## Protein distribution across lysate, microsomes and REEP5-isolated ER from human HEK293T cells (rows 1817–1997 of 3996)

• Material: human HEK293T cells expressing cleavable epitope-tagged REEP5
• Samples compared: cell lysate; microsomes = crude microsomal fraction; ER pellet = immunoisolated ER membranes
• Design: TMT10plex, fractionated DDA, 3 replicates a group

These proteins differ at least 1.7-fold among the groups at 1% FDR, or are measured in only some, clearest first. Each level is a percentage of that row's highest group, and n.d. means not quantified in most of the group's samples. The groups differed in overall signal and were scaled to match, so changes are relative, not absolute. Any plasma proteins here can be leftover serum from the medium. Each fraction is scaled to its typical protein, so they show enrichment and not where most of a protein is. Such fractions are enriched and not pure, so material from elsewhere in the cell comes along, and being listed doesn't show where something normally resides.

• CD276 CD276 antigen: cell lysate = 25, microsomes = 51, ER pellet = 100
• TRMT10C tRNA methyltransferase 10 homolog C: cell lysate = 57, microsomes = 28, ER pellet = 100
• LARP4 La-related protein 4: cell lysate = 44, microsomes = 100, ER pellet = 26
• TADA3 Transcriptional adapter 3: cell lysate = 29, microsomes = 41, ER pellet = 100
• ZNF845 Zinc finger protein 845: cell lysate = 30, microsomes = 51, ER pellet = 100
• CD151 CD151 antigen: cell lysate = 17, microsomes = 49, ER pellet = 100
• FBL rRNA 2'-O-methyltransferase fibrillarin: cell lysate = 35, microsomes = 100, ER pellet = 24
• VARS2 Valine--tRNA ligase, mitochondrial: cell lysate = 100, microsomes = 32, ER pellet = 24
• WASHC5 WASH complex subunit 5: cell lysate = 100, microsomes = 65, ER pellet = 35
• CNTN1 Contactin-1: cell lysate = 28, microsomes = 51, ER pellet = 100
• NUS1 Dehydrodolichyl diphosphate synthase complex subunit NUS1: cell lysate = 31, microsomes = 43, ER pellet = 100
• ZDHHC20 Palmitoyltransferase ZDHHC20: cell lysate = 32, microsomes = 99, ER pellet = 100
• STAU1 Double-stranded RNA-binding protein Staufen homolog 1: cell lysate = 23, microsomes = 100, ER pellet = 35
• SERBP1 SERPINE1 mRNA-binding protein 1: cell lysate = 33, microsomes = 100, ER pellet = 27
• MYO1E Unconventional myosin-Ie: cell lysate = 28, microsomes = 60, ER pellet = 100
• VPS72 Vacuolar protein sorting-associated protein 72 homolog: cell lysate = 100, microsomes = 76, ER pellet = 29
• BRIX1 Ribosome biogenesis protein BRX1 homolog: cell lysate = 26, microsomes = 100, ER pellet = 86
• AAGAB Alpha- and gamma-adaptin-binding protein p34: cell lysate = 100, microsomes = 54, ER pellet = 23
• GTPBP4 GTP-binding protein 4: cell lysate = 23, microsomes = 100, ER pellet = 40
• AKAP11 A-kinase anchor protein 11: cell lysate = 33, microsomes = 46, ER pellet = 100
• SRPK1 SRSF protein kinase 1: cell lysate = 68, microsomes = 100, ER pellet = 28
• RCC1 Regulator of chromosome condensation: cell lysate = 100, microsomes = 82, ER pellet = 36
• CCDC86 Coiled-coil domain-containing protein 86: cell lysate = 25, microsomes = 100, ER pellet = 41
• DENND2B DENN domain-containing protein 2B: cell lysate = 36, microsomes = 41, ER pellet = 100
• CCDC9 Coiled-coil domain-containing protein 9: cell lysate = 24, microsomes = 100, ER pellet = 35
• DCTN6 Dynactin subunit 6: cell lysate = 32, microsomes = 37, ER pellet = 100
• RPL3L Ribosomal protein uL3-like: cell lysate = 26, microsomes = 100, ER pellet = 43
• CFAP36 Cilia- and flagella-associated protein 36: cell lysate = 100, microsomes = 64, ER pellet = 32
• AFF1 AF4/FMR2 family member 1: cell lysate = 100, microsomes = 79, ER pellet = 35
• ILF3 Interleukin enhancer-binding factor 3: cell lysate = 45, microsomes = 100, ER pellet = 23
• SAR1B Small COPII coat GTPase SAR1B: cell lysate = 24, microsomes = 45, ER pellet = 100
• RSRC2 Arginine/serine-rich coiled-coil protein 2: cell lysate = 100, microsomes = 53, ER pellet = 29
• RBBP5 Retinoblastoma-binding protein 5: cell lysate = 100, microsomes = 87, ER pellet = 37
• PSMC3 26S proteasome regulatory subunit 6A: cell lysate = 34, microsomes = 50, ER pellet = 100
• IGF2BP1 Insulin-like growth factor 2 mRNA-binding protein 1: cell lysate = 31, microsomes = 100, ER pellet = 25
• MFF Mitochondrial fission factor: cell lysate = 30, microsomes = 50, ER pellet = 100
• LRRC1 Leucine-rich repeat-containing protein 1: cell lysate = 80, microsomes = 100, ER pellet = 31
• ADO 2-aminoethanethiol dioxygenase: cell lysate = 100, microsomes = 74, ER pellet = 37
• PICK1 PRKCA-binding protein: cell lysate = 32, microsomes = 50, ER pellet = 100
• NUDT16 U8 snoRNA-decapping enzyme: cell lysate = 100, microsomes = 64, ER pellet = 35
• GPRASP2 G-protein coupled receptor-associated sorting protein 2: cell lysate = 100, microsomes = 86, ER pellet = 36
• RAD23A UV excision repair protein RAD23 homolog A: cell lysate = 100, microsomes = 82, ER pellet = 39
• ALAS1 5-aminolevulinate synthase, non-specific, mitochondrial: cell lysate = 100, microsomes = 34, ER pellet = 30
• EIF4H Eukaryotic translation initiation factor 4H: cell lysate = 100, microsomes = 61, ER pellet = 32
• H1-0 Histone H1.0: cell lysate = 14, microsomes = 100, ER pellet = 25
• YES1 Tyrosine-protein kinase Yes: cell lysate = 97, microsomes = 100, ER pellet = 38
• KCTD5 BTB/POZ domain-containing protein KCTD5: cell lysate = 31, microsomes = 49, ER pellet = 100
• UCHL3 Ubiquitin carboxyl-terminal hydrolase isozyme L3: cell lysate = 100, microsomes = 67, ER pellet = 38
• DDX1 ATP-dependent RNA helicase DDX1: cell lysate = 100, microsomes = 78, ER pellet = 34
• PSMA2 Proteasome subunit alpha type-2: cell lysate = 57, microsomes = 100, ER pellet = 36
• TOM1 Target of Myb1 membrane trafficking protein: cell lysate = 55, microsomes = 100, ER pellet = 27
• SCPEP1 Retinoid-inducible serine carboxypeptidase: cell lysate = 34, microsomes = 48, ER pellet = 100
• USP10 Ubiquitin carboxyl-terminal hydrolase 10: cell lysate = 100, microsomes = 60, ER pellet = 35
• ZNF28 Zinc finger protein 28: cell lysate = 28, microsomes = 49, ER pellet = 100
• PABPC4L Polyadenylate-binding protein 4-like: cell lysate = 26, microsomes = 100, ER pellet = 26
• KIF7 Kinesin-like protein KIF7: cell lysate = 36, microsomes = 69, ER pellet = 100
• PPM1G Protein phosphatase 1G: cell lysate = 100, microsomes = 59, ER pellet = 35
• CCDC93 Coiled-coil domain-containing protein 93: cell lysate = 100, microsomes = 90, ER pellet = 40
• POLR3C DNA-directed RNA polymerase III subunit RPC3: cell lysate = 100, microsomes = 92, ER pellet = 33
• SPAG1 Sperm-associated antigen 1: cell lysate = 48, microsomes = 100, ER pellet = 31
• HNRNPAB Heterogeneous nuclear ribonucleoprotein A/B: cell lysate = 36, microsomes = 100, ER pellet = 21
• AGTPBP1 Cytosolic carboxypeptidase 1: cell lysate = 100, microsomes = 66, ER pellet = 34
• PGS1 CDP-diacylglycerol--glycerol-3-phosphate 3-phosphatidyltransferase, mitochondrial: cell lysate = 29, microsomes = 37, ER pellet = 100
• UXT Protein UXT: cell lysate = 64, microsomes = 100, ER pellet = 35
• FHIT Bis(5'-adenosyl)-triphosphatase: cell lysate = 100, microsomes = 51, ER pellet = 28
• KATNB1 Katanin p80 WD40 repeat-containing subunit B1: cell lysate = 100, microsomes = 64, ER pellet = 36
• TLCD1 TLC domain-containing protein 1: cell lysate = 28, microsomes = 41, ER pellet = 100
• GLUD2 Glutamate dehydrogenase 2, mitochondrial: cell lysate = 100, microsomes = 27, ER pellet = 30
• JAM3 Junctional adhesion molecule C: cell lysate = 25, microsomes = 64, ER pellet = 100
• LRCH3 DISP complex protein LRCH3: cell lysate = 40, microsomes = 39, ER pellet = 100
• LARP1 La-related protein 1: cell lysate = 33, microsomes = 100, ER pellet = 32
• BZW1 eIF5-mimic protein 2: cell lysate = 100, microsomes = 82, ER pellet = 36
• MEMO1 Protein MEMO1: cell lysate = 100, microsomes = 91, ER pellet = 30
• CDK11B Cyclin-dependent kinase 11B: cell lysate = 100, microsomes = 68, ER pellet = 34
• PSD3 PH and SEC7 domain-containing protein 3: cell lysate = 38, microsomes = 43, ER pellet = 100
• POLA1 DNA polymerase alpha catalytic subunit: cell lysate = 100, microsomes = 57, ER pellet = 33
• PTBP2 Polypyrimidine tract-binding protein 2: cell lysate = 100, microsomes = 88, ER pellet = 29
• TCOF1 Treacle protein: cell lysate = 100, microsomes = 52, ER pellet = 32
• CUL9 Cullin-9: cell lysate = 28, microsomes = 66, ER pellet = 100
• DDX31 ATP-dependent DNA helicase DDX31: cell lysate = 27, microsomes = 100, ER pellet = 70
• PRKCD Protein kinase C delta type: cell lysate = 31, microsomes = 100, ER pellet = 54
• CCNB2 G2/mitotic-specific cyclin-B2: cell lysate = 38, microsomes = 49, ER pellet = 100
• HEXD Hexosaminidase D: cell lysate = 35, microsomes = 37, ER pellet = 100
• COQ5 2-methoxy-6-polyprenyl-1,4-benzoquinol methylase, mitochondrial: cell lysate = 86, microsomes = 30, ER pellet = 100
• MPP7 MAGUK p55 subfamily member 7: cell lysate = 81, microsomes = 100, ER pellet = 36
• POLR1E DNA-directed RNA polymerase I subunit RPA49: cell lysate = 92, microsomes = 100, ER pellet = 32
• FASTKD5 FAST kinase domain-containing protein 5, mitochondrial: cell lysate = 100, microsomes = 28, ER pellet = 38
• RBM34 RNA-binding protein 34: cell lysate = 26, microsomes = 100, ER pellet = 30
• ACTN2 Alpha-actinin-2: cell lysate = 100, microsomes = 65, ER pellet = 34
• KIAA1549 UPF0606 protein KIAA1549: cell lysate = 30, microsomes = 76, ER pellet = 100
• USP3 Ubiquitin carboxyl-terminal hydrolase 3: cell lysate = 100, microsomes = 71, ER pellet = 34
• NSD2 Histone-lysine N-methyltransferase NSD2: cell lysate = 43, microsomes = 100, ER pellet = 28
• FTSJ3 pre-rRNA 2'-O-ribose RNA methyltransferase FTSJ3: cell lysate = 27, microsomes = 100, ER pellet = 39
• CCDC127 Coiled-coil domain-containing protein 127: cell lysate = 29, microsomes = 30, ER pellet = 100
• TSNAX Translin-associated protein X: cell lysate = 100, microsomes = 63, ER pellet = 30
• TMED8 Protein TMED8: cell lysate = 100, microsomes = 66, ER pellet = 38
• FKBP1A Peptidyl-prolyl cis-trans isomerase FKBP1A: cell lysate = 100, microsomes = 67, ER pellet = 35
• LIN28B Protein lin-28 homolog B: cell lysate = 36, microsomes = 65, ER pellet = 100
• PSRC1 Proline/serine-rich coiled-coil protein 1: cell lysate = 71, microsomes = 100, ER pellet = 30
• ALDOA Fructose-bisphosphate aldolase A: cell lysate = 100, microsomes = 71, ER pellet = 32
• EIF4G3 Eukaryotic translation initiation factor 4 gamma 3: cell lysate = 100, microsomes = 84, ER pellet = 35
• VPS45 Vacuolar protein sorting-associated protein 45: cell lysate = 34, microsomes = 73, ER pellet = 100
• ATG4C Cysteine protease ATG4C: cell lysate = 100, microsomes = 60, ER pellet = 37
• TENT4B Terminal nucleotidyltransferase 4B: cell lysate = 53, microsomes = 100, ER pellet = 30
• MLYCD Malonyl-CoA decarboxylase, mitochondrial: cell lysate = 43, microsomes = 30, ER pellet = 100
• GPATCH4 G patch domain-containing protein 4: cell lysate = 28, microsomes = 100, ER pellet = 24
• TMF1 TATA element modulatory factor: cell lysate = 33, microsomes = 65, ER pellet = 100
• PTGFRN Prostaglandin F2 receptor negative regulator: cell lysate = 26, microsomes = 64, ER pellet = 100
• ORC5 Origin recognition complex subunit 5: cell lysate = 100, microsomes = 62, ER pellet = 37
• TPBG Trophoblast glycoprotein: cell lysate = 27, microsomes = 83, ER pellet = 100
• BCKDHA 2-oxoisovalerate dehydrogenase subunit alpha, mitochondrial: cell lysate = 71, microsomes = 32, ER pellet = 100
• HNRNPA1 Heterogeneous nuclear ribonucleoprotein A1: cell lysate = 53, microsomes = 100, ER pellet = 24
• ZC3HC1 Zinc finger C3HC-type protein 1: cell lysate = 100, microsomes = 52, ER pellet = 35
• CSTF3 Cleavage stimulation factor subunit 3: cell lysate = 100, microsomes = 73, ER pellet = 39
• RB1 Retinoblastoma-associated protein: cell lysate = 100, microsomes = 74, ER pellet = 27
• INPP5B Type II inositol 1,4,5-trisphosphate 5-phosphatase: cell lysate = 100, microsomes = 76, ER pellet = 34
• CLCN5 H(+)/Cl(-) exchange transporter 5: cell lysate = 36, microsomes = 92, ER pellet = 100
• RPS11 Small ribosomal subunit protein uS17: cell lysate = 30, microsomes = 100, ER pellet = 26
• PCDH9 Protocadherin-9: cell lysate = 33, microsomes = 64, ER pellet = 100
• SYNM Synemin: cell lysate = 100, microsomes = 44, ER pellet = 24
• ZNF337 Zinc finger protein 337: cell lysate = 31, microsomes = 100, ER pellet = 26
• RBM28 RNA-binding protein 28: cell lysate = 27, microsomes = 100, ER pellet = 29
• CDK11A Cyclin-dependent kinase 11A: cell lysate = 100, microsomes = 68, ER pellet = 35
• ERICH5 Glutamate-rich protein 5: cell lysate = 34, microsomes = 36, ER pellet = 100
• TOM1L2 TOM1-like protein 2: cell lysate = 57, microsomes = 100, ER pellet = 27
• DHRS1 Dehydrogenase/reductase SDR family member 1: cell lysate = 79, microsomes = 100, ER pellet = 29
• TUFT1 Tuftelin: cell lysate = 25, microsomes = 38, ER pellet = 100
• LARS2 Leucine--tRNA ligase, mitochondrial: cell lysate = 100, microsomes = 30, ER pellet = 35
• CHD6 Chromodomain-helicase-DNA-binding protein 6: cell lysate = 32, microsomes = 43, ER pellet = 100
• ZFP62 Zinc finger protein 62 homolog: cell lysate = 28, microsomes = 100, ER pellet = 38
• CASC3 Protein CASC3: cell lysate = 28, microsomes = 100, ER pellet = 42
• LRRC57 Leucine-rich repeat-containing protein 57: cell lysate = 93, microsomes = 100, ER pellet = 40
• EZR Ezrin: cell lysate = 100, microsomes = 65, ER pellet = 33
• SNU13 NHP2-like protein 1: cell lysate = 31, microsomes = 58, ER pellet = 100
• PTPRS Receptor-type tyrosine-protein phosphatase S: cell lysate = 100, microsomes = 40, ER pellet = 34
• PLEKHH3 Pleckstrin homology domain-containing family H member 3: cell lysate = 37, microsomes = 100, ER pellet = 73
• CHM Rab proteins geranylgeranyltransferase component A 1: cell lysate = 100, microsomes = 70, ER pellet = 30
• HADH Hydroxyacyl-coenzyme A dehydrogenase, mitochondrial: cell lysate = 100, microsomes = 27, ER pellet = 35
• ADGRL3 Adhesion G protein-coupled receptor L3: cell lysate = 34, microsomes = 56, ER pellet = 100
• MAST3 Microtubule-associated serine/threonine-protein kinase 3: cell lysate = 100, microsomes = 69, ER pellet = 40
• RPS6KA1 Ribosomal protein S6 kinase alpha-1: cell lysate = 100, microsomes = 62, ER pellet = 37
• NAA30 N-alpha-acetyltransferase 30: cell lysate = 100, microsomes = 68, ER pellet = 39
• ZNF451 E3 SUMO-protein ligase ZNF451: cell lysate = 38, microsomes = 41, ER pellet = 100
• NIPSNAP2 Protein NipSnap homolog 2: cell lysate = 100, microsomes = 21, ER pellet = 19
• RPS7 Small ribosomal subunit protein eS7: cell lysate = 34, microsomes = 100, ER pellet = 24
• DDX17 Probable ATP-dependent RNA helicase DDX17: cell lysate = 100, microsomes = 62, ER pellet = 33
• PLEKHM2 Pleckstrin homology domain-containing family M member 2: cell lysate = 77, microsomes = 100, ER pellet = 36
• PPP1R12A Protein phosphatase 1 regulatory subunit 12A: cell lysate = 100, microsomes = 70, ER pellet = 38
• NUP155 Nuclear pore complex protein Nup155: cell lysate = 31, microsomes = 39, ER pellet = 100
• SRP54 Signal recognition particle subunit SRP54: cell lysate = 100, microsomes = 74, ER pellet = 35
• ME2 NAD-dependent malic enzyme, mitochondrial: cell lysate = 100, microsomes = 29, ER pellet = 53
• WDR11 WD repeat-containing protein 11: cell lysate = 100, microsomes = 82, ER pellet = 40
• CORO1B Coronin-1B: cell lysate = 100, microsomes = 58, ER pellet = 33
• ZNF354B Zinc finger protein 354B: cell lysate = 28, microsomes = 62, ER pellet = 100
• EBP 3-beta-hydroxysteroid-Delta(8),Delta(7)-isomerase: cell lysate = 28, microsomes = 40, ER pellet = 100
• NAA15 N-alpha-acetyltransferase 15, NatA auxiliary subunit: cell lysate = 100, microsomes = 61, ER pellet = 36
• STK10 Serine/threonine-protein kinase 10: cell lysate = 100, microsomes = 72, ER pellet = 40
• PRDX2 Peroxiredoxin-2: cell lysate = 100, microsomes = 83, ER pellet = 37
• TLK2 Serine/threonine-protein kinase tousled-like 2: cell lysate = 100, microsomes = 59, ER pellet = 39
• RPL7L1 Ribosomal protein uL30-like: cell lysate = 27, microsomes = 100, ER pellet = 50
• PGK1 Phosphoglycerate kinase 1: cell lysate = 100, microsomes = 78, ER pellet = 36
• ECEL1 Endothelin-converting enzyme-like 1: cell lysate = 28, microsomes = 100, ER pellet = 51
• LLGL2 LLGL scribble cell polarity complex component 2: cell lysate = 37, microsomes = 38, ER pellet = 100
• GTF2E2 Transcription initiation factor IIE subunit beta: cell lysate = 100, microsomes = 92, ER pellet = 33
• RNMT mRNA cap guanine-N(7) methyltransferase: cell lysate = 100, microsomes = 88, ER pellet = 31
• MAST2 Microtubule-associated serine/threonine-protein kinase 2: cell lysate = 100, microsomes = 70, ER pellet = 41
• MGST1 Microsomal glutathione S-transferase 1: cell lysate = 34, microsomes = 56, ER pellet = 100
• SF3A2 Splicing factor 3A subunit 2: cell lysate = 85, microsomes = 100, ER pellet = 33
• NOC2L Nucleolar complex protein 2 homolog: cell lysate = 29, microsomes = 100, ER pellet = 25
• NAPB Beta-soluble NSF attachment protein: cell lysate = 40, microsomes = 75, ER pellet = 100
• RAB11FIP2 Rab11 family-interacting protein 2: cell lysate = 35, microsomes = 100, ER pellet = 84
• FREM2 FRAS1-related extracellular matrix protein 2: cell lysate = 35, microsomes = 59, ER pellet = 100
• GEMIN4 Gem-associated protein 4: cell lysate = 35, microsomes = 100, ER pellet = 47
• DLD Dihydrolipoyl dehydrogenase, mitochondrial: cell lysate = 100, microsomes = 36, ER pellet = 29
• ABCD3 ATP-binding cassette sub-family D member 3: cell lysate = 34, microsomes = 46, ER pellet = 100
• PIP5K1A Phosphatidylinositol 4-phosphate 5-kinase type-1 alpha: cell lysate = 36, microsomes = 76, ER pellet = 100
• ACAA2 3-ketoacyl-CoA thiolase, mitochondrial: cell lysate = 100, microsomes = 35, ER pellet = 32
• NOTCH3 Neurogenic locus notch homolog protein 3: cell lysate = 34, microsomes = 72, ER pellet = 100
• PEX5 Peroxisomal targeting signal 1 receptor: cell lysate = 38, microsomes = 51, ER pellet = 100
• ZCCHC3 Zinc finger CCHC domain-containing protein 3: cell lysate = 30, microsomes = 100, ER pellet = 40
• PPP4R1 Serine/threonine-protein phosphatase 4 regulatory subunit 1: cell lysate = 100, microsomes = 50, ER pellet = 34